**Proteome of human small-intestinal enteroids and enteroid-derived monolayers under growth versus differentiation media**

Human small-intestinal enteroids were grown either as 3D structures or as flat epithelial monolayers derived from them. Organoid growth medium contains Wnt3a, which sustains stem and progenitor cells. Withdrawing Wnt3a while keeping EGF, Noggin and R-spondin (ENR), or using a commercial equivalent, pushes the cells toward mature absorptive enterocytes. The 3D enteroids in growth medium serve as a stem-cell-rich reference.

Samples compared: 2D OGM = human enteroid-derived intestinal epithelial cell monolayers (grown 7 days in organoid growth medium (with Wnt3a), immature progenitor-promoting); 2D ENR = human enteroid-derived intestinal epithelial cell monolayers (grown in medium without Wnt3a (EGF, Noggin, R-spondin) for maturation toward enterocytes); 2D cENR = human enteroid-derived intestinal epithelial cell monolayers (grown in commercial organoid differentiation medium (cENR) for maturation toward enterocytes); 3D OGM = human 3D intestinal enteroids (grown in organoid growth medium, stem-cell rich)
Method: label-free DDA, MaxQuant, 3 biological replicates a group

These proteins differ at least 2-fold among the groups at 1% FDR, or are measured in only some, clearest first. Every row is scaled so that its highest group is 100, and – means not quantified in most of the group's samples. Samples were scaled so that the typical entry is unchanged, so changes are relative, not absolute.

Condensin complex subunit 1 (NCAPD2): 2D OGM = 26, 2D ENR = <1, 2D cENR = 5, 3D OGM = 100; Sulfotransferase 1B1 (SULT1B1): 2D OGM = <1, 2D ENR = 100, 2D cENR = 17, 3D OGM = 1; Sodium channel protein type 9 subunit alpha (SCN9A): 2D OGM = –, 2D ENR = <1, 2D cENR = <1, 3D OGM = 100; Zinc transporter ZIP4 (SLC39A4): 2D OGM = 21, 2D ENR = 100, 2D cENR = 60, 3D OGM = <1; Matrix metalloproteinase-28 (MMP28): 2D OGM = 4, 2D ENR = 100, 2D cENR = 46, 3D OGM = 1; Heme oxygenase 1 (HMOX1): 2D OGM = 61, 2D ENR = 100, 2D cENR = 52, 3D OGM = <1; Cathepsin S (CTSS): 2D OGM = 11, 2D ENR = 100, 2D cENR = 91, 3D OGM = 1; Condensin complex subunit 3 (NCAPG): 2D OGM = 39, 2D ENR = <1, 2D cENR = 2, 3D OGM = 100; DNA replication licensing factor MCM4 (MCM4): 2D OGM = 37, 2D ENR = 2, 2D cENR = 3, 3D OGM = 100; Protein phosphatase 1 regulatory subunit 3G (PPP1R3G): 2D OGM = 24, 2D ENR = 100, 2D cENR = 98, 3D OGM = 1; Protein FAM118B (FAM118B): 2D OGM = 3, 2D ENR = 2, 2D cENR = <1, 3D OGM = 100; Sperm-associated antigen 1 (SPAG1): 2D OGM = <1, 2D ENR = 64, 2D cENR = <1, 3D OGM = 100.
Heat shock protein beta-1 (HSPB1): 2D OGM = 15, 2D ENR = 100, 2D cENR = 21, 3D OGM = 1; Mucin-5B (MUC5B): 2D OGM = –, 2D ENR = 96, 2D cENR = 100, 3D OGM = <1; Fanconi anemia group I protein (FANCI): 2D OGM = <1, 2D ENR = –, 2D cENR = –, 3D OGM = 100; Natural resistance-associated macrophage protein 2 (SLC11A2): 2D OGM = 38, 2D ENR = 85, 2D cENR = 100, 3D OGM = 3; RNA-binding protein 28 (RBM28): 2D OGM = 3, 2D ENR = 1, 2D cENR = 2, 3D OGM = 100; DNA replication licensing factor MCM6 (MCM6): 2D OGM = 17, 2D ENR = 1, 2D cENR = <1, 3D OGM = 100; Scinderin (SCIN): 2D OGM = 2, 2D ENR = 89, 2D cENR = 100, 3D OGM = 1; Polyunsaturated fatty acid 5-lipoxygenase (ALOX5): 2D OGM = 25, 2D ENR = 100, 2D cENR = 81, 3D OGM = 4; Normal mucosa of esophagus-specific gene 1 protein (NMES1): 2D OGM = 38, 2D ENR = 78, 2D cENR = 100, 3D OGM = 2; Synaptopodin (SYNPO): 2D OGM = 5, 2D ENR = 100, 2D cENR = 23, 3D OGM = 2; Cytidine deaminase (CDA): 2D OGM = 27, 2D ENR = 100, 2D cENR = 83, 3D OGM = 3; Melanophilin (MLPH): 2D OGM = 2, 2D ENR = 100, 2D cENR = 60, 3D OGM = 10.
Xanthine dehydrogenase/oxidase (XDH): 2D OGM = 8, 2D ENR = 100, 2D cENR = 63, 3D OGM = 4; Dual oxidase maturation factor 2 (DUOXA2): 2D OGM = –, 2D ENR = 100, 2D cENR = 46, 3D OGM = 2; Na(+)/H(+) exchange regulatory cofactor NHE-RF3 (PDZK1/PDZK1P1): 2D OGM = 17, 2D ENR = 100, 2D cENR = 89, 3D OGM = 1; Aminopeptidase N (ANPEP): 2D OGM = 12, 2D ENR = 100, 2D cENR = 78, 3D OGM = 2; DNA topoisomerase 2-alpha (TOP2A): 2D OGM = 2, 2D ENR = 6, 2D cENR = 8, 3D OGM = 100; Protein O-mannosyl-transferase TMTC4 (TMTC4): 2D OGM = 6, 2D ENR = 3, 2D cENR = –, 3D OGM = 100; Structural maintenance of chromosomes protein 4 (SMC4): 2D OGM = 31, 2D ENR = 1, 2D cENR = 1, 3D OGM = 100; Cytochrome P450 3A5 (CYP3A5): 2D OGM = 51, 2D ENR = 100, 2D cENR = 79, 3D OGM = 5; Asparagine synthetase [glutamine-hydrolyzing] (ASNS): 2D OGM = 75, 2D ENR = 1, 2D cENR = 12, 3D OGM = 100; Vimentin (VIM): 2D OGM = 79, 2D ENR = 3, 2D cENR = 5, 3D OGM = 100; Importin subunit alpha-1 (KPNA2): 2D OGM = 29, 2D ENR = 5, 2D cENR = 3, 3D OGM = 100; Cytochrome P450 4F2 (CYP4F2): 2D OGM = 50, 2D ENR = 100, 2D cENR = 71, 3D OGM = 2.
DNA replication licensing factor MCM2 (MCM2): 2D OGM = 15, 2D ENR = 2, 2D cENR = 2, 3D OGM = 100; Cadherin-related family member 5 (CDHR5): 2D OGM = 39, 2D ENR = 100, 2D cENR = 53, 3D OGM = 2; Ras GTPase-activating-like protein IQGAP3 (IQGAP3): 2D OGM = 57, 2D ENR = 2, 2D cENR = 11, 3D OGM = 100; DNA replication licensing factor MCM5 (MCM5): 2D OGM = 18, 2D ENR = 2, 2D cENR = 3, 3D OGM = 100; Caspase-1 (CASP1): 2D OGM = 8, 2D ENR = 100, 2D cENR = 61, 3D OGM = 4; Beta-1,3-galactosyl-O-glycosyl-glycoprotein beta-1,6-N-acetylglucosaminyltransferase 3 (GCNT3): 2D OGM = 55, 2D ENR = 79, 2D cENR = 100, 3D OGM = 5; Structural maintenance of chromosomes protein 2 (SMC2): 2D OGM = 12, 2D ENR = 2, 2D cENR = 4, 3D OGM = 100; 5-phosphohydroxy-L-lysine phospho-lyase (PHYKPL): 2D OGM = 6, 2D ENR = 100, 2D cENR = 81, 3D OGM = 13; Epidermal retinol dehydrogenase 2 (SDR16C5): 2D OGM = 4, 2D ENR = 93, 2D cENR = 100, 3D OGM = 5; DNA (cytosine-5)-methyltransferase 1 (DNMT1): 2D OGM = 3, 2D ENR = 31, 2D cENR = 2, 3D OGM = 100; Atypical kinase COQ8A, mitochondrial (COQ8A): 2D OGM = 25, 2D ENR = 5, 2D cENR = 14, 3D OGM = 100; Syntenin-2 (SDCBP2): 2D OGM = 50, 2D ENR = 100, 2D cENR = 89, 3D OGM = 4.
Unconventional myosin-VIIb (MYO7B): 2D OGM = 24, 2D ENR = 100, 2D cENR = 85, 3D OGM = 9; Retrotransposon-derived protein PEG10 (PEG10): 2D OGM = 38, 2D ENR = 3, 2D cENR = 9, 3D OGM = 100; Protein FAM13A (FAM13A): 2D OGM = 28, 2D ENR = 76, 2D cENR = 100, 3D OGM = 4; Protein AATF (AATF): 2D OGM = 56, 2D ENR = 6, 2D cENR = 11, 3D OGM = 100; Small subunit processome component 20 homolog (UTP20): 2D OGM = 51, 2D ENR = 5, 2D cENR = 9, 3D OGM = 100; Sodium/glucose cotransporter 1 (SLC5A1): 2D OGM = 3, 2D ENR = 100, 2D cENR = 86, 3D OGM = 4; Chloride intracellular channel protein 3 (CLIC3): 2D OGM = 93, 2D ENR = 100, 2D cENR = 85, 3D OGM = 10; Protein-glutamine gamma-glutamyltransferase 2 (TGM2): 2D OGM = 16, 2D ENR = 100, 2D cENR = 64, 3D OGM = 7; Nucleoplasmin-3 (NPM3): 2D OGM = 64, 2D ENR = 6, 2D cENR = 8, 3D OGM = 100; Probable ATP-dependent RNA helicase DDX60-like (DDX60L): 2D OGM = 100, 2D ENR = 79, 2D cENR = 83, 3D OGM = 4; Angiopoietin-related protein 4 (ANGPTL4): 2D OGM = 14, 2D ENR = 90, 2D cENR = 100, 3D OGM = 5; Growth/differentiation factor 15 (GDF15): 2D OGM = 48, 2D ENR = 100, 2D cENR = 77, 3D OGM = 5.
Ras-related protein Rab-15 (RAB15): 2D OGM = 100, 2D ENR = 75, 2D cENR = 11, 3D OGM = 7; Phospholipase B-like 1 (PLBD1): 2D OGM = 5, 2D ENR = 100, 2D cENR = 57, 3D OGM = 10; Unconventional myosin-XVB (MYO15B): 2D OGM = 44, 2D ENR = 100, 2D cENR = 69, 3D OGM = 9; DNA mismatch repair protein Msh2 (MSH2): 2D OGM = 41, 2D ENR = 10, 2D cENR = 21, 3D OGM = 100; Bifunctional 3'-phosphoadenosine 5'-phosphosulfate synthase 2 (PAPSS2): 2D OGM = 6, 2D ENR = 100, 2D cENR = 67, 3D OGM = 14; BAG family molecular chaperone regulator 2 (BAG2): 2D OGM = 42, 2D ENR = 15, 2D cENR = 9, 3D OGM = 100; Protein sel-1 homolog 3 (SEL1L3): 2D OGM = 87, 2D ENR = 17, 2D cENR = 11, 3D OGM = 100; Mucin-13 (MUC13): 2D OGM = 47, 2D ENR = 98, 2D cENR = 100, 3D OGM = 9; Probable ATP-dependent RNA helicase DHX37 (DHX37): 2D OGM = 8, 2D ENR = 6, 2D cENR = 8, 3D OGM = 100; HLA class II histocompatibility antigen gamma chain (CD74): 2D OGM = 8, 2D ENR = 100, 2D cENR = 52, 3D OGM = 29; Protein Shroom1 (SHROOM1): 2D OGM = 35, 2D ENR = 100, 2D cENR = 43, 3D OGM = 7; Putative E3 ubiquitin-protein ligase UBR7 (UBR7): 2D OGM = 68, 2D ENR = 7, 2D cENR = 8, 3D OGM = 100.
Diamine oxidase [copper-containing] (AOC1): 2D OGM = 27, 2D ENR = 73, 2D cENR = 100, 3D OGM = 14; Histone acetyltransferase type B catalytic subunit (HAT1): 2D OGM = 49, 2D ENR = 9, 2D cENR = 11, 3D OGM = 100; Hephaestin (HEPH): 2D OGM = 18, 2D ENR = 100, 2D cENR = 99, 3D OGM = 11; Frataxin, mitochondrial (FXN): 2D OGM = 100, 2D ENR = 98, 2D cENR = 96, 3D OGM = 7; Bcl-2-like protein 15 (BCL2L15): 2D OGM = 7, 2D ENR = 100, 2D cENR = 56, 3D OGM = 8; Proliferating cell nuclear antigen (PCNA): 2D OGM = 35, 2D ENR = 9, 2D cENR = 9, 3D OGM = 100; Nucleolar RNA helicase 2 (DDX21): 2D OGM = 51, 2D ENR = 13, 2D cENR = 20, 3D OGM = 100; Electrogenic sodium bicarbonate cotransporter 1 (SLC4A4): 2D OGM = 29, 2D ENR = 100, 2D cENR = 76, 3D OGM = 12; Probable ATP-dependent RNA helicase DDX60 (DDX60): 2D OGM = 20, 2D ENR = 85, 2D cENR = 100, 3D OGM = 9; Replication factor C subunit 4 (RFC4): 2D OGM = 43, 2D ENR = 11, 2D cENR = 14, 3D OGM = 100; Beta-1,3-galactosyltransferase 5 (B3GALT5): 2D OGM = 53, 2D ENR = 100, 2D cENR = 83, 3D OGM = 13; Integrin alpha-V (ITGAV): 2D OGM = 13, 2D ENR = 100, 2D cENR = 75, 3D OGM = 20.
17-beta-hydroxysteroid dehydrogenase type 2 (HSD17B2): 2D OGM = 46, 2D ENR = 100, 2D cENR = 87, 3D OGM = 14; Ribosomal RNA small subunit methyltransferase NEP1 (EMG1): 2D OGM = 36, 2D ENR = 9, 2D cENR = 9, 3D OGM = 100; Cell adhesion molecule CEACAM5 (CEACAM5): 2D OGM = 9, 2D ENR = 100, 2D cENR = 82, 3D OGM = 9; U3 small nucleolar ribonucleoprotein protein MPP10 (MPHOSPH10): 2D OGM = 69, 2D ENR = 11, 2D cENR = 19, 3D OGM = 100; Nuclear autoantigenic sperm protein (NASP): 2D OGM = 74, 2D ENR = 15, 2D cENR = 19, 3D OGM = 100; Transducin beta-like protein 3 (TBL3): 2D OGM = 30, 2D ENR = 15, 2D cENR = 11, 3D OGM = 100; Gasdermin-B (GSDMB): 2D OGM = 43, 2D ENR = 89, 2D cENR = 100, 3D OGM = 18; Collagen alpha-1(XVII) chain (COL17A1): 2D OGM = 34, 2D ENR = 100, 2D cENR = 77, 3D OGM = 15; Macrosialin (CD68): 2D OGM = 58, 2D ENR = 100, 2D cENR = 88, 3D OGM = 13; WD repeat-containing protein 3 (WDR3): 2D OGM = 53, 2D ENR = 14, 2D cENR = 13, 3D OGM = 100; Bifunctional methylenetetrahydrofolate dehydrogenase/cyclohydrolase, mitochondrial (MTHFD2): 2D OGM = 64, 2D ENR = 11, 2D cENR = 25, 3D OGM = 100; Exportin-5 (XPO5): 2D OGM = 91, 2D ENR = 13, 2D cENR = 11, 3D OGM = 100.
Procollagen-lysine,2-oxoglutarate 5-dioxygenase 2 (PLOD2): 2D OGM = 47, 2D ENR = 100, 2D cENR = 88, 3D OGM = 22; Mitochondrial import receptor subunit TOM34 (TOMM34): 2D OGM = 59, 2D ENR = 13, 2D cENR = 21, 3D OGM = 100; Calsyntenin-1 (CLSTN1): 2D OGM = 39, 2D ENR = 100, 2D cENR = 78, 3D OGM = 15; Aldo-keto reductase family 1 member C1 (AKR1C1): 2D OGM = 100, 2D ENR = 65, 2D cENR = 67, 3D OGM = 12; Ribosome biogenesis protein BMS1 homolog (BMS1): 2D OGM = 40, 2D ENR = 12, 2D cENR = 15, 3D OGM = 100; Inosine-5'-monophosphate dehydrogenase 2 (IMPDH2): 2D OGM = 65, 2D ENR = 17, 2D cENR = 29, 3D OGM = 100; Cocaine esterase (CES2): 2D OGM = 40, 2D ENR = 100, 2D cENR = 98, 3D OGM = 20; Nucleolar complex protein 4 homolog (NOC4L): 2D OGM = 68, 2D ENR = 15, 2D cENR = 14, 3D OGM = 100; Integrin beta-6 (ITGB6): 2D OGM = 14, 2D ENR = 100, 2D cENR = 87, 3D OGM = 20; Poly [ADP-ribose] polymerase 1 (PARP1): 2D OGM = 50, 2D ENR = 17, 2D cENR = 24, 3D OGM = 100; Rho guanine nucleotide exchange factor 18 (ARHGEF18): 2D OGM = 46, 2D ENR = 100, 2D cENR = 60, 3D OGM = 12; Beta/gamma crystallin domain-containing protein 2 (CRYBG2): 2D OGM = 63, 2D ENR = 100, 2D cENR = 82, 3D OGM = 20.
Acetyl-coenzyme A synthetase, cytoplasmic (ACSS2): 2D OGM = 77, 2D ENR = 74, 2D cENR = 100, 3D OGM = 18; Cathepsin E (CTSE): 2D OGM = 12, 2D ENR = 100, 2D cENR = 73, 3D OGM = 38; 2-hydroxyacylsphingosine 1-beta-galactosyltransferase (UGT8): 2D OGM = 100, 2D ENR = 16, 2D cENR = 18, 3D OGM = 75; Neurobeachin like 1 (NBEAL1): 2D OGM = 50, 2D ENR = 100, 2D cENR = 82, 3D OGM = 16; FACT complex subunit SPT16 (SUPT16H): 2D OGM = 45, 2D ENR = 17, 2D cENR = 23, 3D OGM = 100; DNA ligase 1 (LIG1): 2D OGM = 45, 2D ENR = 14, 2D cENR = 27, 3D OGM = 100; FAST kinase domain-containing protein 2, mitochondrial (FASTKD2): 2D OGM = 43, 2D ENR = 13, 2D cENR = 23, 3D OGM = 100; Starch-binding domain-containing protein 1 (STBD1): 2D OGM = 44, 2D ENR = 88, 2D cENR = 100, 3D OGM = 19; Glucose 1,6-bisphosphate synthase (PGM2L1): 2D OGM = 88, 2D ENR = 100, 2D cENR = 61, 3D OGM = 13; Mitochondrial ribonuclease P catalytic subunit (PRORP): 2D OGM = 52, 2D ENR = 14, 2D cENR = 16, 3D OGM = 100; WD repeat-containing protein 36 (WDR36): 2D OGM = 23, 2D ENR = 14, 2D cENR = 16, 3D OGM = 100; Caspase-4 (CASP4): 2D OGM = 41, 2D ENR = 100, 2D cENR = 91, 3D OGM = 17.
Dehydrogenase/reductase SDR family member 11 (DHRS11): 2D OGM = 50, 2D ENR = 100, 2D cENR = 82, 3D OGM = 20; ERO1-like protein alpha (ERO1A): 2D OGM = 41, 2D ENR = 96, 2D cENR = 100, 3D OGM = 22; Retinol dehydrogenase 10 (RDH10): 2D OGM = 15, 2D ENR = 100, 2D cENR = 78, 3D OGM = 23; RRP12-like protein (RRP12): 2D OGM = 53, 2D ENR = 20, 2D cENR = 22, 3D OGM = 100; Adenosylhomocysteinase 3 (AHCYL2): 2D OGM = 84, 2D ENR = 100, 2D cENR = 89, 3D OGM = 24; Glutathione S-transferase Mu 4 (GSTM4): 2D OGM = 100, 2D ENR = 22, 2D cENR = 16, 3D OGM = 26; CCAAT/enhancer-binding protein zeta (CEBPZ): 2D OGM = 61, 2D ENR = 17, 2D cENR = 20, 3D OGM = 100; HEAT repeat-containing protein 1 (HEATR1): 2D OGM = 85, 2D ENR = 20, 2D cENR = 27, 3D OGM = 100; Protein RRP5 homolog (PDCD11): 2D OGM = 51, 2D ENR = 18, 2D cENR = 20, 3D OGM = 100; Probable ATP-dependent RNA helicase DDX47 (DDX47): 2D OGM = 42, 2D ENR = 17, 2D cENR = 21, 3D OGM = 100; ATP-dependent RNA helicase DDX50 (DDX50): 2D OGM = 22, 2D ENR = 17, 2D cENR = 26, 3D OGM = 100; Tubulin beta-3 chain (TUBB3): 2D OGM = 84, 2D ENR = 100, 2D cENR = 82, 3D OGM = 20.
FACT complex subunit SSRP1 (SSRP1): 2D OGM = 34, 2D ENR = 21, 2D cENR = 21, 3D OGM = 100; Retinoid-inducible serine carboxypeptidase (SCPEP1): 2D OGM = 100, 2D ENR = 19, 2D cENR = 38, 3D OGM = 96; Monoglyceride lipase (MGLL): 2D OGM = 64, 2D ENR = 98, 2D cENR = 100, 3D OGM = 22; Myb-binding protein 1A (MYBBP1A): 2D OGM = 60, 2D ENR = 20, 2D cENR = 22, 3D OGM = 100; Integrin-linked kinase-associated serine/threonine phosphatase 2C (ILKAP): 2D OGM = 66, 2D ENR = 29, 2D cENR = 21, 3D OGM = 100; Prostaglandin reductase 1 (PTGR1): 2D OGM = 80, 2D ENR = 86, 2D cENR = 100, 3D OGM = 22; DCC-interacting protein 13-beta (APPL2): 2D OGM = 86, 2D ENR = 100, 2D cENR = 100, 3D OGM = 23; Dystonin (DST): 2D OGM = 44, 2D ENR = 100, 2D cENR = 98, 3D OGM = 19; Tubulin beta-4A chain (TUBB4A): 2D OGM = 100, 2D ENR = 51, 2D cENR = 55, 3D OGM = 19; Eukaryotic initiation factor 4A-II (EIF4A2): 2D OGM = 67, 2D ENR = 98, 2D cENR = 100, 3D OGM = 26; Ribosome production factor 2 homolog (RPF2): 2D OGM = 68, 2D ENR = 27, 2D cENR = 21, 3D OGM = 100; Cell adhesion molecule CEACAM1 (CEACAM1): 2D OGM = 30, 2D ENR = 79, 2D cENR = 100, 3D OGM = 25.
Gamma-enolase (ENO2): 2D OGM = 100, 2D ENR = 88, 2D cENR = 94, 3D OGM = 21; EH domain-binding protein 1-like protein 1 (EHBP1L1): 2D OGM = 35, 2D ENR = 100, 2D cENR = 62, 3D OGM = 21; Cytochrome c oxidase subunit NDUFA4 (NDUFA4): 2D OGM = 21, 2D ENR = 20, 2D cENR = 21, 3D OGM = 100; Calmin (CLMN): 2D OGM = 59, 2D ENR = 100, 2D cENR = 96, 3D OGM = 25; Gem-associated protein 5 (GEMIN5): 2D OGM = 43, 2D ENR = 22, 2D cENR = 26, 3D OGM = 100; RNA cytidine acetyltransferase (NAT10): 2D OGM = 81, 2D ENR = 22, 2D cENR = 28, 3D OGM = 100; Inositol monophosphatase 1 (IMPA1): 2D OGM = 43, 2D ENR = 77, 2D cENR = 100, 3D OGM = 24; Serpin B9 (SERPINB9): 2D OGM = 58, 2D ENR = 100, 2D cENR = 80, 3D OGM = 23; Acyl-CoA-binding domain-containing protein 5 (ACBD5): 2D OGM = 29, 2D ENR = 95, 2D cENR = 100, 3D OGM = 32; GTP-binding protein 4 (GTPBP4): 2D OGM = 77, 2D ENR = 24, 2D cENR = 40, 3D OGM = 100; Ubiquitin-conjugating enzyme E2 J1 (UBE2J1): 2D OGM = 38, 2D ENR = 100, 2D cENR = 86, 3D OGM = 24; G-rich sequence factor 1 (GRSF1): 2D OGM = 96, 2D ENR = 23, 2D cENR = 49, 3D OGM = 100.
Bifunctional polynucleotide phosphatase/kinase (PNKP): 2D OGM = 42, 2D ENR = 25, 2D cENR = 28, 3D OGM = 100; Sodium/potassium-transporting ATPase subunit beta-1 (ATP1B1): 2D OGM = 32, 2D ENR = 74, 2D cENR = 100, 3D OGM = 34; Guanylate-binding protein 1 (GBP1): 2D OGM = 34, 2D ENR = 78, 2D cENR = 100, 3D OGM = 25; Phospholipid hydroperoxide glutathione peroxidase GPX4 (GPX4): 2D OGM = 28, 2D ENR = 100, 2D cENR = 87, 3D OGM = 25; N-acylneuraminate cytidylyltransferase (CMAS): 2D OGM = 34, 2D ENR = 64, 2D cENR = 100, 3D OGM = 27; Serpin B6 (SERPINB6): 2D OGM = 84, 2D ENR = 100, 2D cENR = 94, 3D OGM = 27; Endoplasmic reticulum aminopeptidase 1 (ERAP1): 2D OGM = 42, 2D ENR = 100, 2D cENR = 79, 3D OGM = 27; Dynamin-2 (DNM2): 2D OGM = 61, 2D ENR = 91, 2D cENR = 100, 3D OGM = 29; tRNA (guanine(27)-N(2))-dimethyltransferase (TRMT1L): 2D OGM = 100, 2D ENR = 26, 2D cENR = 29, 3D OGM = 100; Sorting nexin-4 (SNX4): 2D OGM = 49, 2D ENR = 100, 2D cENR = 85, 3D OGM = 29; Kinesin-like protein KIF13B (KIF13B): 2D OGM = 49, 2D ENR = 100, 2D cENR = 88, 3D OGM = 31; Peptidyl-prolyl cis-trans isomerase FKBP9 (FKBP9): 2D OGM = 100, 2D ENR = 33, 2D cENR = 27, 3D OGM = 66.
Sulfotransferase 2B1 (SULT2B1): 2D OGM = 81, 2D ENR = 100, 2D cENR = 94, 3D OGM = 28; Acetyl-CoA acetyltransferase, cytosolic (ACAT2): 2D OGM = 64, 2D ENR = 82, 2D cENR = 100, 3D OGM = 31; Kinesin light chain 4 (KLC4): 2D OGM = 42, 2D ENR = 100, 2D cENR = 79, 3D OGM = 28; Heme-binding protein 1 (HEBP1): 2D OGM = 74, 2D ENR = 100, 2D cENR = 83, 3D OGM = 28; Amino acid transporter heavy chain SLC3A2 (SLC3A2): 2D OGM = 50, 2D ENR = 33, 2D cENR = 29, 3D OGM = 100; Beta-actin-like protein 2 (ACTBL2): 2D OGM = –, 2D ENR = 100, 2D cENR = –, 3D OGM = 29; Epsin-1 (EPN1): 2D OGM = 61, 2D ENR = 77, 2D cENR = 100, 3D OGM = 30; Tetratricopeptide repeat protein 38 (TTC38): 2D OGM = 68, 2D ENR = 100, 2D cENR = 75, 3D OGM = 31; Myosin-14 (MYH14): 2D OGM = 56, 2D ENR = 100, 2D cENR = 68, 3D OGM = 31; Dual specificity protein phosphatase 3 (DUSP3): 2D OGM = 94, 2D ENR = 100, 2D cENR = 89, 3D OGM = 29; Pyridoxal kinase (PDXK): 2D OGM = 81, 2D ENR = 100, 2D cENR = 93, 3D OGM = 29; Lambda-crystallin homolog (CRYL1): 2D OGM = 56, 2D ENR = 100, 2D cENR = 91, 3D OGM = 31.
SEC14-like protein 2 (SEC14L2): 2D OGM = 55, 2D ENR = 100, 2D cENR = 83, 3D OGM = 35; Ribosomal L1 domain-containing protein 1 (RSL1D1): 2D OGM = 60, 2D ENR = 31, 2D cENR = 32, 3D OGM = 100; Endophilin-B1 (SH3GLB1): 2D OGM = 64, 2D ENR = 100, 2D cENR = 90, 3D OGM = 32; Protein S100-A6 (S100A6): 2D OGM = 89, 2D ENR = 100, 2D cENR = 100, 3D OGM = 31; Adenylate kinase 4, mitochondrial (AK4): 2D OGM = 38, 2D ENR = 95, 2D cENR = 100, 3D OGM = 40; 1,4-alpha-glucan-branching enzyme (GBE1): 2D OGM = 52, 2D ENR = 81, 2D cENR = 100, 3D OGM = 32; Myotubularin (MTM1): 2D OGM = 100, 2D ENR = 88, 2D cENR = 80, 3D OGM = 31; Mitogen-activated protein kinase 3 (MAPK3): 2D OGM = 47, 2D ENR = 100, 2D cENR = 83, 3D OGM = 32; Calpain-5 (CAPN5): 2D OGM = 39, 2D ENR = 100, 2D cENR = 89, 3D OGM = 33; EF-hand domain-containing protein D2 (EFHD2): 2D OGM = 33, 2D ENR = 100, 2D cENR = 100, 3D OGM = 50; Rab GDP dissociation inhibitor alpha (GDI1): 2D OGM = 56, 2D ENR = 84, 2D cENR = 100, 3D OGM = 33; Cathepsin D (CTSD): 2D OGM = 90, 2D ENR = 91, 2D cENR = 100, 3D OGM = 34.
SUN domain-containing protein 2 (SUN2): 2D OGM = 64, 2D ENR = 100, 2D cENR = 93, 3D OGM = 37; Puromycin-sensitive aminopeptidase (NPEPPS): 2D OGM = 81, 2D ENR = 100, 2D cENR = 96, 3D OGM = 34; pre-rRNA 2'-O-ribose RNA methyltransferase FTSJ3 (FTSJ3): 2D OGM = 78, 2D ENR = 35, 2D cENR = 34, 3D OGM = 100; Plastin-3 (PLS3): 2D OGM = 82, 2D ENR = 96, 2D cENR = 100, 3D OGM = 34; Glucose-6-phosphate isomerase (GPI): 2D OGM = 93, 2D ENR = 78, 2D cENR = 100, 3D OGM = 34; Coronin-1B (CORO1B): 2D OGM = 41, 2D ENR = 100, 2D cENR = 92, 3D OGM = 35; Hexokinase-2 (HK2): 2D OGM = 49, 2D ENR = 89, 2D cENR = 100, 3D OGM = 41; Protein mono-ADP-ribosyltransferase PARP4 (PARP4): 2D OGM = 91, 2D ENR = 100, 2D cENR = 92, 3D OGM = 39; DNA-dependent protein kinase catalytic subunit (PRKDC): 2D OGM = 75, 2D ENR = 45, 2D cENR = 46, 3D OGM = 100; Phosphoglycerate mutase 1 (PGAM1): 2D OGM = 79, 2D ENR = 89, 2D cENR = 100, 3D OGM = 42; Leucine-rich PPR motif-containing protein, mitochondrial (LRPPRC): 2D OGM = 92, 2D ENR = 42, 2D cENR = 61, 3D OGM = 100; Glutaminase kidney isoform, mitochondrial (GLS): 2D OGM = 100, 2D ENR = 43, 2D cENR = 46, 3D OGM = 52.

DNA replication and mitosis proteins (MCM4, MCM6 and the condensin subunits NCAPD2 and NCAPG) peak in the 3D enteroids, along with ribosome-biogenesis factors such as RBM28, DHX37, TBL3 and FTSJ3, which fits a proliferative, stem-rich state. The Wnt3a-free monolayers instead peak in enterocyte and apical-surface proteins, including SULT1B1, XDH, CDA, PDZK1, SLC39A4 and MMP28.